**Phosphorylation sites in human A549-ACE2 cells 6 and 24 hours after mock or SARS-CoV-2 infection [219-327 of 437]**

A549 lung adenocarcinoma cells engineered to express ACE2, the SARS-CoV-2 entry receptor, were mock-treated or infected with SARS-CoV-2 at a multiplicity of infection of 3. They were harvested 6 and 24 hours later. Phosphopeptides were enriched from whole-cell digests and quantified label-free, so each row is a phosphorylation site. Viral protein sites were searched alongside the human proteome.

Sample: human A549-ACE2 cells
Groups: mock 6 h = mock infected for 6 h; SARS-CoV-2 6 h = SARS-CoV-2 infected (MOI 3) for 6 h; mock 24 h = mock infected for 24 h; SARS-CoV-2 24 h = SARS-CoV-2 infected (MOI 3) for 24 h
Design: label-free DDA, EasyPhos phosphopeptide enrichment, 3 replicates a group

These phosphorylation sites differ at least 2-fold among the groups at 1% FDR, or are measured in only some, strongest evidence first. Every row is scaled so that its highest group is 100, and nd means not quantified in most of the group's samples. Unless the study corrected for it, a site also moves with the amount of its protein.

Helicase SRCAP (SRCAP S2787) [Q6ZRS2]: mock 6 h = 58, SARS-CoV-2 6 h = 51, mock 24 h = 100, SARS-CoV-2 24 h = 32; Protein PRRC2B (PRRC2B S1139) [Q5JSZ5]: mock 6 h = 100, SARS-CoV-2 6 h = 73, mock 24 h = 25, SARS-CoV-2 24 h = nd; Ubiquitin-associated protein 2-like (UBAP2L S477) [Q14157]: mock 6 h = 96, SARS-CoV-2 6 h = 91, mock 24 h = 100, SARS-CoV-2 24 h = 35; Lipolysis-stimulated lipoprotein receptor (LSR S530) [Q86X29]: mock 6 h = 86, SARS-CoV-2 6 h = 100, mock 24 h = 26, SARS-CoV-2 24 h = 96; Mothers against decapentaplegic homolog 1 (SMAD1 S463 and/or S465) [Q15797]: mock 6 h = 55, SARS-CoV-2 6 h = 57, mock 24 h = 33, SARS-CoV-2 24 h = 100; A-kinase anchor protein 12 (AKAP12 S283) [Q02952]: mock 6 h = 26, SARS-CoV-2 6 h = 39, mock 24 h = 26, SARS-CoV-2 24 h = 100; Endoplasmic reticulum junction formation protein lunapark (LNPK S386) [Q9C0E8]: mock 6 h = 54, SARS-CoV-2 6 h = 62, mock 24 h = 25, SARS-CoV-2 24 h = 100; Microtubule-associated protein 1B (MAP1B S970) [P46821]: mock 6 h = 31, SARS-CoV-2 6 h = 31, mock 24 h = 34, SARS-CoV-2 24 h = 100; Pleckstrin homology domain-containing family A member 5 (PLEKHA5 S933) [Q9HAU0]: mock 6 h = 33, SARS-CoV-2 6 h = 47, mock 24 h = 93, SARS-CoV-2 24 h = 100; Transducin-like enhancer protein 3 (TLE3 T259) [Q04726]: mock 6 h = 26, SARS-CoV-2 6 h = 37, mock 24 h = 94, SARS-CoV-2 24 h = 100; Cytospin-A (SPECC1L S887) [Q69YQ0]: mock 6 h = 66, SARS-CoV-2 6 h = 65, mock 24 h = 32, SARS-CoV-2 24 h = 100; Spindlin interactor and repressor of chromatin-binding protein (SPINDOC S248) [Q9BUA3]: mock 6 h = 38, SARS-CoV-2 6 h = 66, mock 24 h = 50, SARS-CoV-2 24 h = 100; Scaffold attachment factor B2 (SAFB2/SAFB S233) [Q14151]: mock 6 h = 26, SARS-CoV-2 6 h = 31, mock 24 h = 37, SARS-CoV-2 24 h = 100; Protein ARK2N (ARK2N S66) [Q96B23]: mock 6 h = 32, SARS-CoV-2 6 h = 75, mock 24 h = 26, SARS-CoV-2 24 h = 100; Protein phosphatase 1 regulatory subunit 12C (PPP1R12C S407) [Q9BZL4]: mock 6 h = 26, SARS-CoV-2 6 h = 45, mock 24 h = 62, SARS-CoV-2 24 h = 100; Ribosomal protein S6 kinase alpha-3 (RPS6KA3 S369) [P51812]: mock 6 h = 54, SARS-CoV-2 6 h = 75, mock 24 h = 37, SARS-CoV-2 24 h = 100; DNA-directed RNA polymerase III subunit RPC3 (POLR3C S204) [Q9BUI4]: mock 6 h = nd, SARS-CoV-2 6 h = 27, mock 24 h = nd, SARS-CoV-2 24 h = 100; Serine/threonine-protein kinase D1 (PRKD1 S205 and/or S208) [Q15139]: mock 6 h = 34, SARS-CoV-2 6 h = 41, mock 24 h = 51, SARS-CoV-2 24 h = 100; Heterogeneous nuclear ribonucleoprotein H (HNRNPH1/HNRNPH2 S104) [P31943]: mock 6 h = 40, SARS-CoV-2 6 h = 40, mock 24 h = 37, SARS-CoV-2 24 h = 100; LIM domain only protein 7 (LMO7 S991) [Q8WWI1]: mock 6 h = 35, SARS-CoV-2 6 h = 68, mock 24 h = 37, SARS-CoV-2 24 h = 100; Excitatory amino acid transporter 1 (SLC1A3 S512) [P43003]: mock 6 h = 56, SARS-CoV-2 6 h = 39, mock 24 h = 100, SARS-CoV-2 24 h = 27.
Phosphofurin acidic cluster sorting protein 2 (PACS2 S349) [Q86VP3]: mock 6 h = 35, SARS-CoV-2 6 h = 39, mock 24 h = 39, SARS-CoV-2 24 h = 100; Serine/threonine-protein kinase PAK 1 (PAK1 T185) [Q13153]: mock 6 h = 29, SARS-CoV-2 6 h = nd, mock 24 h = 38, SARS-CoV-2 24 h = 100; Chromosome transmission fidelity protein 18 homolog (CHTF18 S73) [Q8WVB6]: mock 6 h = 100, SARS-CoV-2 6 h = 65, mock 24 h = 62, SARS-CoV-2 24 h = 32; NHS-like protein 3 (NHSL3 S339) [Q9P206]: mock 6 h = 32, SARS-CoV-2 6 h = 61, mock 24 h = 59, SARS-CoV-2 24 h = 100; 60S ribosomal export protein NMD3 (NMD3 S468) [Q96D46]: mock 6 h = 39, SARS-CoV-2 6 h = 88, mock 24 h = 57, SARS-CoV-2 24 h = 100; Eukaryotic translation initiation factor 4B (EIF4B S425) [P23588]: mock 6 h = 74, SARS-CoV-2 6 h = 100, mock 24 h = 35, SARS-CoV-2 24 h = 53; Desmoglein-2 (DSG2 S700) [Q14126]: mock 6 h = 30, SARS-CoV-2 6 h = 28, mock 24 h = 100, SARS-CoV-2 24 h = 52; Transcription intermediary factor 1-beta (TRIM28 S683) [Q13263]: mock 6 h = 29, SARS-CoV-2 6 h = 47, mock 24 h = 33, SARS-CoV-2 24 h = 100; Stathmin (STMN1/STMN2 S46) [P16949]: mock 6 h = 37, SARS-CoV-2 6 h = 39, mock 24 h = 40, SARS-CoV-2 24 h = 100; Chromodomain-helicase-DNA-binding protein 8 (CHD8 S1420 and/or S1424) [Q9HCK8]: mock 6 h = 92, SARS-CoV-2 6 h = 93, mock 24 h = 100, SARS-CoV-2 24 h = 35; Ataxin-2 (ATXN2 S784) [Q99700]: mock 6 h = 100, SARS-CoV-2 6 h = 56, mock 24 h = 80, SARS-CoV-2 24 h = 31; MYND-type zinc finger-containing chromatin reader ZMYND8 (ZMYND8 S425) [Q9ULU4]: mock 6 h = 33, SARS-CoV-2 6 h = 52, mock 24 h = 29, SARS-CoV-2 24 h = 100; Negative elongation factor A (NELFA S233) [Q9H3P2]: mock 6 h = 38, SARS-CoV-2 6 h = 44, mock 24 h = 62, SARS-CoV-2 24 h = 100; Treacle protein (TCOF1 S1227) [Q13428]: mock 6 h = 70, SARS-CoV-2 6 h = 84, mock 24 h = 100, SARS-CoV-2 24 h = 37; Zinc finger CCCH domain-containing protein 11A (ZC3H11A S108) [O75152]: mock 6 h = 28, SARS-CoV-2 6 h = 37, mock 24 h = 32, SARS-CoV-2 24 h = 100; Neuroblast differentiation-associated protein AHNAK (AHNAK S216) [Q09666]: mock 6 h = 43, SARS-CoV-2 6 h = 51, mock 24 h = 41, SARS-CoV-2 24 h = 100; Anion exchange protein 2 (SLC4A2 S113) [P04920]: mock 6 h = 38, SARS-CoV-2 6 h = 62, mock 24 h = 35, SARS-CoV-2 24 h = 100; Zinc finger MYM-type protein 4 (ZMYM4 S110) [Q5VZL5]: mock 6 h = 33, SARS-CoV-2 6 h = 100, mock 24 h = 57, SARS-CoV-2 24 h = 44; Serine/threonine-protein kinase SMG1 (SMG1 S3570) [Q96Q15]: mock 6 h = 64, SARS-CoV-2 6 h = 100, mock 24 h = nd, SARS-CoV-2 24 h = 31; Zinc finger MYM-type protein 4 (ZMYM4 S1064) [Q5VZL5]: mock 6 h = nd, SARS-CoV-2 6 h = 37, mock 24 h = 29, SARS-CoV-2 24 h = 100; RalBP1-associated Eps domain-containing protein 1 (REPS1 S709) [Q96D71]: mock 6 h = 62, SARS-CoV-2 6 h = 57, mock 24 h = 32, SARS-CoV-2 24 h = 100.
Angiomotin (AMOT S200) [Q4VCS5]: mock 6 h = 42, SARS-CoV-2 6 h = 32, mock 24 h = 100, SARS-CoV-2 24 h = 62; Alpha-parvin (PARVA S14 and/or S19) [Q9NVD7]: mock 6 h = 39, SARS-CoV-2 6 h = 100, mock 24 h = nd, SARS-CoV-2 24 h = 49; Proliferation marker protein Ki-67 (MKI67 S621) [P46013]: mock 6 h = 100, SARS-CoV-2 6 h = 76, mock 24 h = 51, SARS-CoV-2 24 h = 33; E3 ubiquitin-protein ligase MYCBP2 (MYCBP2 S2687) [O75592]: mock 6 h = nd, SARS-CoV-2 6 h = 35, mock 24 h = 43, SARS-CoV-2 24 h = 100; Eukaryotic translation initiation factor 5B (EIF5B S107) [O60841]: mock 6 h = 45, SARS-CoV-2 6 h = 51, mock 24 h = 38, SARS-CoV-2 24 h = 100; PABIR family member 2 (PABIR2 S119) [Q7Z309]: mock 6 h = 47, SARS-CoV-2 6 h = 31, mock 24 h = 100, SARS-CoV-2 24 h = 39; B-cell CLL/lymphoma 9-like protein (BCL9L T936) [Q86UU0]: mock 6 h = 40, SARS-CoV-2 6 h = 55, mock 24 h = 31, SARS-CoV-2 24 h = 100; PHD and RING finger domain-containing protein 1 (PHRF1 S1371) [Q9P1Y6]: mock 6 h = 56, SARS-CoV-2 6 h = 100, mock 24 h = 32, SARS-CoV-2 24 h = 35; E3 SUMO-protein ligase RanBP2 (RANBP2 S781) [P49792]: mock 6 h = 99, SARS-CoV-2 6 h = 100, mock 24 h = 54, SARS-CoV-2 24 h = 33; Nuclear pore complex protein Nup98-Nup96 (NUP98 S623) [P52948]: mock 6 h = 35, SARS-CoV-2 6 h = 56, mock 24 h = 37, SARS-CoV-2 24 h = 100; Mitogen-activated protein kinase kinase kinase 20 (MAP3K20 S593) [Q9NYL2]: mock 6 h = 32, SARS-CoV-2 6 h = 54, mock 24 h = 49, SARS-CoV-2 24 h = 100; Protein SCAF11 (SCAF11 S771) [Q99590]: mock 6 h = 100, SARS-CoV-2 6 h = 78, mock 24 h = 40, SARS-CoV-2 24 h = 36; Cell division cycle protein 20 homolog (CDC20 T70) [Q12834]: mock 6 h = 100, SARS-CoV-2 6 h = 69, mock 24 h = 37, SARS-CoV-2 24 h = 41; Tumor protein p53-inducible protein 11 (TP53I11 S14) [O14683]: mock 6 h = 34, SARS-CoV-2 6 h = 76, mock 24 h = 58, SARS-CoV-2 24 h = 100; AF4/FMR2 family member 4 (AFF4 S836) [Q9UHB7]: mock 6 h = 98, SARS-CoV-2 6 h = 100, mock 24 h = 42, SARS-CoV-2 24 h = 38; Telomere-associated protein RIF1 (RIF1 S1403) [Q5UIP0]: mock 6 h = nd, SARS-CoV-2 6 h = 100, mock 24 h = 31, SARS-CoV-2 24 h = 57; UBX domain-containing protein 1 (UBXN1 S200) [Q04323]: mock 6 h = 40, SARS-CoV-2 6 h = 41, mock 24 h = 64, SARS-CoV-2 24 h = 100; Microtubule-associated protein 1B (MAP1B S995) [P46821]: mock 6 h = 58, SARS-CoV-2 6 h = 67, mock 24 h = 37, SARS-CoV-2 24 h = 100; Band 4.1-like protein 3 (EPB41L3 T469) [Q9Y2J2]: mock 6 h = 92, SARS-CoV-2 6 h = 79, mock 24 h = 100, SARS-CoV-2 24 h = 36; E3 ubiquitin-protein ligase RLIM (RLIM S230) [Q9NVW2]: mock 6 h = 100, SARS-CoV-2 6 h = 47, mock 24 h = 76, SARS-CoV-2 24 h = 37; Signal transducer and activator of transcription 1-alpha/beta (STAT1 S727) [P42224]: mock 6 h = nd, SARS-CoV-2 6 h = 42, mock 24 h = 34, SARS-CoV-2 24 h = 100.
Headcase protein homolog (HECA S264 and/or S268) [Q9UBI9]: mock 6 h = 100, SARS-CoV-2 6 h = 98, mock 24 h = 36, SARS-CoV-2 24 h = 54; Conserved oligomeric Golgi complex subunit 3 (COG3 S533) [Q96JB2]: mock 6 h = 39, SARS-CoV-2 6 h = 48, mock 24 h = 65, SARS-CoV-2 24 h = 100; Importin subunit alpha-1 (KPNA2 T9) [P52292]: mock 6 h = 100, SARS-CoV-2 6 h = 66, mock 24 h = 57, SARS-CoV-2 24 h = 37; Sodium bicarbonate cotransporter 3 (SLC4A7 S233) [Q9Y6M7]: mock 6 h = 32, SARS-CoV-2 6 h = 43, mock 24 h = 88, SARS-CoV-2 24 h = 100; Zinc finger MYM-type protein 4 (ZMYM4 T107) [Q5VZL5]: mock 6 h = 33, SARS-CoV-2 6 h = 100, mock 24 h = nd, SARS-CoV-2 24 h = 44; Endoplasmic reticulum transmembrane helix translocase (ATP13A1 S899) [Q9HD20]: mock 6 h = 95, SARS-CoV-2 6 h = 86, mock 24 h = 100, SARS-CoV-2 24 h = 43; Microtubule-associated protein 4 (MAP4 S1073) [P27816]: mock 6 h = 73, SARS-CoV-2 6 h = 95, mock 24 h = 100, SARS-CoV-2 24 h = 35; Zinc finger FYVE domain-containing protein 16 (ZFYVE16 S939) [Q7Z3T8]: mock 6 h = 36, SARS-CoV-2 6 h = 41, mock 24 h = 53, SARS-CoV-2 24 h = 100; Palladin (PALLD S766) [Q8WX93]: mock 6 h = nd, SARS-CoV-2 6 h = 33, mock 24 h = nd, SARS-CoV-2 24 h = 100; Conserved oligomeric Golgi complex subunit 1 (COG1 S459) [Q8WTW3]: mock 6 h = 37, SARS-CoV-2 6 h = 36, mock 24 h = nd, SARS-CoV-2 24 h = 100; RRP15-like protein (RRP15 S11) [Q9Y3B9]: mock 6 h = 42, SARS-CoV-2 6 h = 44, mock 24 h = 33, SARS-CoV-2 24 h = 100; SRSF protein kinase 2 (SRPK2 S494) [P78362]: mock 6 h = 73, SARS-CoV-2 6 h = 100, mock 24 h = 41, SARS-CoV-2 24 h = 64; Midasin (MDN1 S4538) [Q9NU22]: mock 6 h = 40, SARS-CoV-2 6 h = 45, mock 24 h = 46, SARS-CoV-2 24 h = 100; E3 ubiquitin-protein ligase RLIM (RLIM S228) [Q9NVW2]: mock 6 h = 100, SARS-CoV-2 6 h = 49, mock 24 h = 80, SARS-CoV-2 24 h = 39; TRAF2 and NCK-interacting protein kinase (TNIK S640) [Q9UKE5]: mock 6 h = 34, SARS-CoV-2 6 h = 38, mock 24 h = 46, SARS-CoV-2 24 h = 100; Myeloid leukemia factor 1 (MLF1 S34) [P58340]: mock 6 h = 47, SARS-CoV-2 6 h = 39, mock 24 h = 100, SARS-CoV-2 24 h = 64; Ubiquitin carboxyl-terminal hydrolase 1 (USP1 S475) [O94782]: mock 6 h = 100, SARS-CoV-2 6 h = 62, mock 24 h = 89, SARS-CoV-2 24 h = 35; BAR/IMD domain-containing adapter protein 2-like 1 (BAIAP2L1 S354) [Q9UHR4]: mock 6 h = 78, SARS-CoV-2 6 h = 100, mock 24 h = 85, SARS-CoV-2 24 h = 39; DNA-dependent protein kinase catalytic subunit (PRKDC S3205) [P78527]: mock 6 h = 56, SARS-CoV-2 6 h = 40, mock 24 h = 52, SARS-CoV-2 24 h = 100; Nuclear envelope pore membrane protein POM 121C (POM121C/POM121 S2) [A8CG34]: mock 6 h = 100, SARS-CoV-2 6 h = 72, mock 24 h = 67, SARS-CoV-2 24 h = 38; Glycogen [starch] synthase, muscle (GYS1 S731) [P13807]: mock 6 h = 36, SARS-CoV-2 6 h = 54, mock 24 h = 36, SARS-CoV-2 24 h = 100.
Nucleolin (NCL T76) [P19338]: mock 6 h = 100, SARS-CoV-2 6 h = 85, mock 24 h = 45, SARS-CoV-2 24 h = 43; MARCKS-related protein (MARCKSL1 S36) [P49006]: mock 6 h = 100, SARS-CoV-2 6 h = 83, mock 24 h = 91, SARS-CoV-2 24 h = 42; Ras and EF-hand domain-containing protein (RASEF S377) [Q8IZ41]: mock 6 h = 100, SARS-CoV-2 6 h = 84, mock 24 h = 92, SARS-CoV-2 24 h = 44; Zyxin (ZYX S344) [Q15942]: mock 6 h = 53, SARS-CoV-2 6 h = 59, mock 24 h = 43, SARS-CoV-2 24 h = 100; Nuclear autoantigenic sperm protein (NASP T477) [P49321]: mock 6 h = 91, SARS-CoV-2 6 h = 100, mock 24 h = 38, SARS-CoV-2 24 h = 88; Mitotic checkpoint serine/threonine-protein kinase BUB1 (BUB1 S655) [O43683]: mock 6 h = 100, SARS-CoV-2 6 h = 66, mock 24 h = 57, SARS-CoV-2 24 h = 37; ATP-dependent RNA helicase A (DHX9 S321) [Q08211]: mock 6 h = 57, SARS-CoV-2 6 h = 52, mock 24 h = 37, SARS-CoV-2 24 h = 100; 60S ribosomal export protein NMD3 (NMD3 T470) [Q96D46]: mock 6 h = 43, SARS-CoV-2 6 h = 88, mock 24 h = 58, SARS-CoV-2 24 h = 100; Denticleless protein homolog (DTL T516) [Q9NZJ0]: mock 6 h = 100, SARS-CoV-2 6 h = 37, mock 24 h = 84, SARS-CoV-2 24 h = 49; Heterogeneous nuclear ribonucleoprotein A1 (HNRNPA1 S199) [P09651]: mock 6 h = 100, SARS-CoV-2 6 h = 51, mock 24 h = 57, SARS-CoV-2 24 h = 38; Microtubule-associated protein 1B (MAP1B S992) [P46821]: mock 6 h = 59, SARS-CoV-2 6 h = 66, mock 24 h = 38, SARS-CoV-2 24 h = 100; Na(+)/H(+) exchange regulatory cofactor NHE-RF1 (NHERF1 S302) [O14745]: mock 6 h = 66, SARS-CoV-2 6 h = 43, mock 24 h = 100, SARS-CoV-2 24 h = 45; Protocadherin-9 (PCDH9 S943 and/or T954) [Q9HC56]: mock 6 h = 90, SARS-CoV-2 6 h = 53, mock 24 h = 100, SARS-CoV-2 24 h = 37; Arf-GAP domain and FG repeat-containing protein 1 (AGFG1 T177) [P52594]: mock 6 h = 100, SARS-CoV-2 6 h = 91, mock 24 h = 89, SARS-CoV-2 24 h = 44; 28 kDa heat- and acid-stable phosphoprotein (PDAP1 S176) [Q13442]: mock 6 h = 79, SARS-CoV-2 6 h = 100, mock 24 h = 41, SARS-CoV-2 24 h = 44; Negative elongation factor A (NELFA T277) [Q9H3P2]: mock 6 h = 37, SARS-CoV-2 6 h = 56, mock 24 h = 49, SARS-CoV-2 24 h = 100; Protein Wiz (WIZ S1151) [O95785]: mock 6 h = 56, SARS-CoV-2 6 h = 57, mock 24 h = 37, SARS-CoV-2 24 h = 100; Dachshund homolog 1 (DACH1 T578) [Q9UI36]: mock 6 h = 41, SARS-CoV-2 6 h = 51, mock 24 h = 59, SARS-CoV-2 24 h = 100; Son of sevenless homolog 1 (SOS1 S1134) [Q07889]: mock 6 h = 43, SARS-CoV-2 6 h = 56, mock 24 h = 36, SARS-CoV-2 24 h = 100; Sorting nexin-1 (SNX1 S72) [Q13596]: mock 6 h = 76, SARS-CoV-2 6 h = 70, mock 24 h = 100, SARS-CoV-2 24 h = 38; Integrator complex subunit 13 (INTS13 S623) [Q9NVM9]: mock 6 h = 37, SARS-CoV-2 6 h = 58, mock 24 h = nd, SARS-CoV-2 24 h = 100.
Band 4.1-like protein 3 (EPB41L3 S760) [Q9Y2J2]: mock 6 h = 100, SARS-CoV-2 6 h = 76, mock 24 h = 72, SARS-CoV-2 24 h = 41; SWI/SNF complex subunit SMARCC1 (SMARCC1 T398) [Q92922]: mock 6 h = 100, SARS-CoV-2 6 h = 65, mock 24 h = 84, SARS-CoV-2 24 h = 35; Serine/threonine-protein kinase 26 (STK26 S4) [Q9P289]: mock 6 h = 48, SARS-CoV-2 6 h = 43, mock 24 h = 59, SARS-CoV-2 24 h = 100; Transcription intermediary factor 1-beta (TRIM28 S473) [Q13263]: mock 6 h = 42, SARS-CoV-2 6 h = 49, mock 24 h = 45, SARS-CoV-2 24 h = 100.